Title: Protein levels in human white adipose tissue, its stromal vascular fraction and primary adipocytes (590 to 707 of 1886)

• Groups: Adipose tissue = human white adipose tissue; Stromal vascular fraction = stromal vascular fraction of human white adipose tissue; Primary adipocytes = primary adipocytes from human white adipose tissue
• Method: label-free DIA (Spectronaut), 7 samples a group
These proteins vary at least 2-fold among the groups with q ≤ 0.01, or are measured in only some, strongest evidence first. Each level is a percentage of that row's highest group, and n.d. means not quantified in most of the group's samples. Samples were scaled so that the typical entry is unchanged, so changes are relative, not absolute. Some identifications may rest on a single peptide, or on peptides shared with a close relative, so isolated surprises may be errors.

ATP-dependent DNA helicase Q1 (RECQL): Adipose tissue = 45, Stromal vascular fraction = 100, Primary adipocytes = 31; Cysteine sulfinic acid decarboxylase (CSAD): Adipose tissue = 53, Stromal vascular fraction = 18, Primary adipocytes = 100; Hepatic and glial cell adhesion molecule (HEPACAM): Adipose tissue = 87, Stromal vascular fraction = 27, Primary adipocytes = 100; Serpin B8 (SERPINB8): Adipose tissue = 30, Stromal vascular fraction = 100, Primary adipocytes = 26; Small nuclear ribonucleoprotein Sm D3 (SNRPD3): Adipose tissue = 39, Stromal vascular fraction = 100, Primary adipocytes = 33; Neutrophil cytosol factor 2 (NCF2): Adipose tissue = 18, Stromal vascular fraction = 100, Primary adipocytes = n.d.; Procollagen-lysine,2-oxoglutarate 5-dioxygenase 2 (PLOD2): Adipose tissue = 74, Stromal vascular fraction = 24, Primary adipocytes = 100; Nuclear factor 1 A-type (NFIA): Adipose tissue = 48, Stromal vascular fraction = 100, Primary adipocytes = 31; ATP-dependent RNA helicase DHX15 (DHX15): Adipose tissue = 42, Stromal vascular fraction = 100, Primary adipocytes = 29; Peroxisomal trans-2-enoyl-CoA reductase (PECR): Adipose tissue = 73, Stromal vascular fraction = 26, Primary adipocytes = 100; Small integral membrane protein 1 (SMIM1): Adipose tissue = 33, Stromal vascular fraction = 100, Primary adipocytes = 9; Acyl-CoA synthetase short-chain family member 3, mitochondrial (ACSS3): Adipose tissue = 52, Stromal vascular fraction = 24, Primary adipocytes = 100; Switch-associated protein 70 (SWAP70): Adipose tissue = 73, Stromal vascular fraction = 100, Primary adipocytes = 25; GTP-binding nuclear protein Ran (RAN): Adipose tissue = 79, Stromal vascular fraction = 100, Primary adipocytes = 28; BUB3-interacting and GLEBS motif-containing protein ZNF207 (ZNF207): Adipose tissue = 48, Stromal vascular fraction = 100, Primary adipocytes = 21; 5-hydroxymethyl-dUMP N-hydrolase (DNPH1): Adipose tissue = 43, Stromal vascular fraction = 21, Primary adipocytes = 100; Dystrophin (DMD): Adipose tissue = 76, Stromal vascular fraction = 25, Primary adipocytes = 100; Thioredoxin-related transmembrane protein 4 (TMX4): Adipose tissue = 31, Stromal vascular fraction = 100, Primary adipocytes = 24; Probable ATP-dependent RNA helicase DDX23 (DDX23): Adipose tissue = 50, Stromal vascular fraction = 100, Primary adipocytes = 26; Alpha-N-acetylgalactosaminidase (NAGA): Adipose tissue = 52, Stromal vascular fraction = 100, Primary adipocytes = 29; Trifunctional enzyme subunit beta, mitochondrial (HADHB): Adipose tissue = 42, Stromal vascular fraction = 35, Primary adipocytes = 100; Sphingosine 1-phosphate receptor 1 (S1PR1): Adipose tissue = 25, Stromal vascular fraction = 100, Primary adipocytes = n.d.; Transmembrane emp24 domain-containing protein 3 (TMED3): Adipose tissue = 11, Stromal vascular fraction = 100, Primary adipocytes = n.d.; Vitamin D-binding protein (GC): Adipose tissue = 100, Stromal vascular fraction = 17, Primary adipocytes = 22; Histone-binding protein RBBP4 (RBBP4): Adipose tissue = 69, Stromal vascular fraction = 100, Primary adipocytes = 31; Transcription elongation regulator 1 (TCERG1): Adipose tissue = 38, Stromal vascular fraction = 100, Primary adipocytes = 23; Pleckstrin homology-like domain family A member 3 (PHLDA3): Adipose tissue = 65, Stromal vascular fraction = 25, Primary adipocytes = 100; Rho guanine nucleotide exchange factor 1 (ARHGEF1): Adipose tissue = 48, Stromal vascular fraction = 100, Primary adipocytes = 29; Far upstream element-binding protein 2 (KHSRP): Adipose tissue = 55, Stromal vascular fraction = 100, Primary adipocytes = 36.
ADP-ribosylation factor-like protein 6-interacting protein 4 (ARL6IP4): Adipose tissue = 45, Stromal vascular fraction = 100, Primary adipocytes = 31; Immunoglobulin kappa variable 4-1 (IGKV4-1): Adipose tissue = 100, Stromal vascular fraction = 15, Primary adipocytes = n.d.; Annexin A5 (ANXA5): Adipose tissue = 53, Stromal vascular fraction = 32, Primary adipocytes = 100; Splicing factor 3A subunit 3 (SF3A3): Adipose tissue = 66, Stromal vascular fraction = 100, Primary adipocytes = 38; Cofilin-2 (CFL2): Adipose tissue = 93, Stromal vascular fraction = 31, Primary adipocytes = 100; Probable ATP-dependent RNA helicase DDX17 (DDX17): Adipose tissue = 57, Stromal vascular fraction = 100, Primary adipocytes = 35; Golgi apparatus protein 1 (GLG1): Adipose tissue = 47, Stromal vascular fraction = 100, Primary adipocytes = 30; High mobility group nucleosome-binding domain-containing protein 4 (HMGN4): Adipose tissue = 49, Stromal vascular fraction = 100, Primary adipocytes = 24; Epsilon-sarcoglycan (SGCE): Adipose tissue = 89, Stromal vascular fraction = 29, Primary adipocytes = 100; [Pyruvate dehydrogenase [acetyl-transferring]]-phosphatase 1, mitochondrial (PDP1): Adipose tissue = 32, Stromal vascular fraction = 100, Primary adipocytes = 27; Coronin-7 (CORO7): Adipose tissue = 90, Stromal vascular fraction = 100, Primary adipocytes = 31; WD repeat-containing protein 5 (WDR5): Adipose tissue = 45, Stromal vascular fraction = 100, Primary adipocytes = 25; Kininogen-1 (KNG1): Adipose tissue = 100, Stromal vascular fraction = 16, Primary adipocytes = n.d.; U5 small nuclear ribonucleoprotein 200 kDa helicase (SNRNP200): Adipose tissue = 52, Stromal vascular fraction = 100, Primary adipocytes = 31; 1-phosphatidylinositol 4,5-bisphosphate phosphodiesterase delta-1 (PLCD1): Adipose tissue = 70, Stromal vascular fraction = 30, Primary adipocytes = 100; EGF-containing fibulin-like extracellular matrix protein 1 (EFEMP1): Adipose tissue = 100, Stromal vascular fraction = 94, Primary adipocytes = 16; Protein enabled homolog (ENAH): Adipose tissue = 100, Stromal vascular fraction = 91, Primary adipocytes = 28; Unconventional myosin-Ic (MYO1C): Adipose tissue = 72, Stromal vascular fraction = 33, Primary adipocytes = 100; Retinol dehydrogenase 5 (RDH5): Adipose tissue = 68, Stromal vascular fraction = 20, Primary adipocytes = 100; Mannose-P-dolichol utilization defect 1 protein (MPDU1): Adipose tissue = 26, Stromal vascular fraction = 59, Primary adipocytes = 100; Matrix metalloproteinase-9 (MMP9): Adipose tissue = 29, Stromal vascular fraction = 100, Primary adipocytes = 15; D-dopachrome decarboxylase (DDT): Adipose tissue = 55, Stromal vascular fraction = 32, Primary adipocytes = 100; Long-chain specific acyl-CoA dehydrogenase, mitochondrial (ACADL): Adipose tissue = 57, Stromal vascular fraction = 25, Primary adipocytes = 100; Protein S100-P (S100P): Adipose tissue = 8, Stromal vascular fraction = 100, Primary adipocytes = n.d.; Atlastin-3 (ATL3): Adipose tissue = 65, Stromal vascular fraction = 36, Primary adipocytes = 100; Translation initiation factor IF-2, mitochondrial (MTIF2): Adipose tissue = 100, Stromal vascular fraction = 19, Primary adipocytes = 84; Nucleolar complex protein 4 homolog (NOC4L): Adipose tissue = 100, Stromal vascular fraction = 17, Primary adipocytes = n.d.; Membrane-associated progesterone receptor component 2 (PGRMC2): Adipose tissue = 79, Stromal vascular fraction = 36, Primary adipocytes = 100; Matrix remodeling-associated protein 8 (MXRA8): Adipose tissue = 100, Stromal vascular fraction = 21, Primary adipocytes = 39.
Myosin light chain kinase, smooth muscle (MYLK): Adipose tissue = 100, Stromal vascular fraction = 92, Primary adipocytes = 32; Cordon-bleu protein-like 1 (COBLL1): Adipose tissue = 89, Stromal vascular fraction = 28, Primary adipocytes = 100; Septin-10 (SEPTIN10): Adipose tissue = 73, Stromal vascular fraction = 100, Primary adipocytes = 28; BSD domain-containing protein 1 (BSDC1): Adipose tissue = 66, Stromal vascular fraction = 29, Primary adipocytes = 100; Integrin alpha-5 (ITGA5): Adipose tissue = 59, Stromal vascular fraction = 100, Primary adipocytes = 24; CMRF35-like molecule 9 (CD300LG): Adipose tissue = 100, Stromal vascular fraction = 69, Primary adipocytes = 17; X-ray repair cross-complementing protein 6 (XRCC6): Adipose tissue = 43, Stromal vascular fraction = 100, Primary adipocytes = 33; Integrin alpha-M (ITGAM): Adipose tissue = 20, Stromal vascular fraction = 100, Primary adipocytes = n.d.; HLA class II histocompatibility antigen, DQ beta 1 chain (HLA-DQB1): Adipose tissue = 19, Stromal vascular fraction = 100, Primary adipocytes = n.d.; HLA class II histocompatibility antigen, DP alpha 1 chain (HLA-DPA1): Adipose tissue = 25, Stromal vascular fraction = 100, Primary adipocytes = n.d.; Liver carboxylesterase 1 (CES1): Adipose tissue = 43, Stromal vascular fraction = 24, Primary adipocytes = 100; Glucocorticoid receptor (NR3C1): Adipose tissue = 57, Stromal vascular fraction = 100, Primary adipocytes = 27; Solute carrier family 2, facilitated glucose transporter member 3 (SLC2A3): Adipose tissue = 35, Stromal vascular fraction = 100, Primary adipocytes = 9; Protein tyrosine phosphatase type IVA 2 (PTP4A2): Adipose tissue = 49, Stromal vascular fraction = 31, Primary adipocytes = 100; Palmitoyl-protein thioesterase 1 (PPT1): Adipose tissue = 55, Stromal vascular fraction = 100, Primary adipocytes = 16; Ras-related protein Rab-18 (RAB18): Adipose tissue = 68, Stromal vascular fraction = 35, Primary adipocytes = 100; Reticulon-3 (RTN3): Adipose tissue = 49, Stromal vascular fraction = 38, Primary adipocytes = 100; Isocitrate dehydrogenase [NAD] subunit beta, mitochondrial (IDH3B): Adipose tissue = 49, Stromal vascular fraction = 35, Primary adipocytes = 100; Cytochrome c oxidase subunit 7A1, mitochondrial (COX7A1): Adipose tissue = 100, Stromal vascular fraction = 21, Primary adipocytes = 51; C-type lectin domain family 14 member A (CLEC14A): Adipose tissue = 100, Stromal vascular fraction = 74, Primary adipocytes = 16; Fibulin-2 (FBLN2): Adipose tissue = 100, Stromal vascular fraction = 22, Primary adipocytes = n.d.; Histone deacetylase 2 (HDAC2): Adipose tissue = 46, Stromal vascular fraction = 100, Primary adipocytes = 37; AP-1 complex subunit beta-1 (AP1B1): Adipose tissue = 66, Stromal vascular fraction = 100, Primary adipocytes = 33; Pigment epithelium-derived factor (SERPINF1): Adipose tissue = 40, Stromal vascular fraction = 100, Primary adipocytes = 18; Pyruvate dehydrogenase phosphatase regulatory subunit, mitochondrial (PDPR): Adipose tissue = 48, Stromal vascular fraction = 100, Primary adipocytes = 33; Retinoic acid receptor responder protein 2 (RARRES2): Adipose tissue = 100, Stromal vascular fraction = 35, Primary adipocytes = 35; LIM and calponin homology domains-containing protein 1 (LIMCH1): Adipose tissue = 100, Stromal vascular fraction = 31, Primary adipocytes = 93; taurus) similar to Complement C4-A precursor (ENSEMBL:ENSBTAP00000007350): Adipose tissue = 29, Stromal vascular fraction = 100, Primary adipocytes = n.d.; Protein disulfide-isomerase A4 (PDIA4): Adipose tissue = 47, Stromal vascular fraction = 100, Primary adipocytes = 43.
Cathepsin Z (CTSZ): Adipose tissue = 56, Stromal vascular fraction = 100, Primary adipocytes = 25; Sulfide:quinone oxidoreductase, mitochondrial (SQOR): Adipose tissue = 42, Stromal vascular fraction = 100, Primary adipocytes = 34; Vinculin (VCL): Adipose tissue = 84, Stromal vascular fraction = 43, Primary adipocytes = 100; Adenylosuccinate synthetase isozyme 2 (ADSS2): Adipose tissue = 52, Stromal vascular fraction = 100, Primary adipocytes = 27; Protein Niban 1 (NIBAN1): Adipose tissue = 28, Stromal vascular fraction = 100, Primary adipocytes = n.d.; 2'-5'-oligoadenylate synthase 2 (OAS2): Adipose tissue = 25, Stromal vascular fraction = 100, Primary adipocytes = n.d.; DNA topoisomerase I, mitochondrial (TOP1MT): Adipose tissue = 24, Stromal vascular fraction = 100, Primary adipocytes = n.d.; RNA cytidine acetyltransferase (NAT10): Adipose tissue = n.d., Stromal vascular fraction = 100, Primary adipocytes = 22; Mitotic spindle assembly checkpoint protein MAD1 (MAD1L1): Adipose tissue = 100, Stromal vascular fraction = 71, Primary adipocytes = 24; Succinate--CoA ligase [ADP/GDP-forming] subunit alpha, mitochondrial (SUCLG1): Adipose tissue = 36, Stromal vascular fraction = 33, Primary adipocytes = 100; Tricarboxylate transport protein, mitochondrial (SLC25A1): Adipose tissue = 52, Stromal vascular fraction = 34, Primary adipocytes = 100; Multifunctional procollagen lysine hydroxylase and glycosyltransferase LH3 (PLOD3): Adipose tissue = 42, Stromal vascular fraction = 100, Primary adipocytes = 35; Adenylate kinase 4, mitochondrial (AK4): Adipose tissue = 47, Stromal vascular fraction = 22, Primary adipocytes = 100; H/ACA ribonucleoprotein complex subunit DKC1 (DKC1): Adipose tissue = 34, Stromal vascular fraction = 100, Primary adipocytes = 35; Tyrosine-protein kinase ZAP-70 (ZAP70): Adipose tissue = 55, Stromal vascular fraction = 32, Primary adipocytes = 100; Arf-GAP with Rho-GAP domain, ANK repeat and PH domain-containing protein 1 (ARAP1): Adipose tissue = 40, Stromal vascular fraction = 100, Primary adipocytes = 22; Cytoplasmic FMR1-interacting protein 1 (CYFIP1): Adipose tissue = 53, Stromal vascular fraction = 100, Primary adipocytes = 37; Beta-2-syntrophin (SNTB2): Adipose tissue = 88, Stromal vascular fraction = 39, Primary adipocytes = 100; Histone deacetylase 1 (HDAC1): Adipose tissue = 26, Stromal vascular fraction = 100, Primary adipocytes = n.d.; Integrin beta-3 (ITGB3): Adipose tissue = 68, Stromal vascular fraction = 100, Primary adipocytes = 12; KN motif and ankyrin repeat domain-containing protein 3 (KANK3): Adipose tissue = 73, Stromal vascular fraction = 100, Primary adipocytes = 19; Equilibrative nucleobase transporter 1 (SLC43A3): Adipose tissue = 25, Stromal vascular fraction = 100, Primary adipocytes = n.d.; Protein FAM3C (FAM3C): Adipose tissue = 44, Stromal vascular fraction = 100, Primary adipocytes = 26; Neuron navigator 3 (NAV3): Adipose tissue = n.d., Stromal vascular fraction = 100, Primary adipocytes = 12; Schlafen family member 5 (SLFN5): Adipose tissue = 56, Stromal vascular fraction = 100, Primary adipocytes = 28; Signal transducer and activator of transcription 5A (STAT5A): Adipose tissue = 71, Stromal vascular fraction = 42, Primary adipocytes = 100; Heat shock-related 70 kDa protein 2 (HSPA2): Adipose tissue = 98, Stromal vascular fraction = 31, Primary adipocytes = 100; 3',5'-cyclic-AMP phosphodiesterase 4D (PDE4D): Adipose tissue = 35, Stromal vascular fraction = 100, Primary adipocytes = 27; Protein Red (IK): Adipose tissue = 34, Stromal vascular fraction = 100, Primary adipocytes = 22.
IgG receptor FcRn large subunit p51 (FCGRT): Adipose tissue = 29, Stromal vascular fraction = 100, Primary adipocytes = n.d.; BAG family molecular chaperone regulator 3 (BAG3): Adipose tissue = 96, Stromal vascular fraction = 29, Primary adipocytes = 100.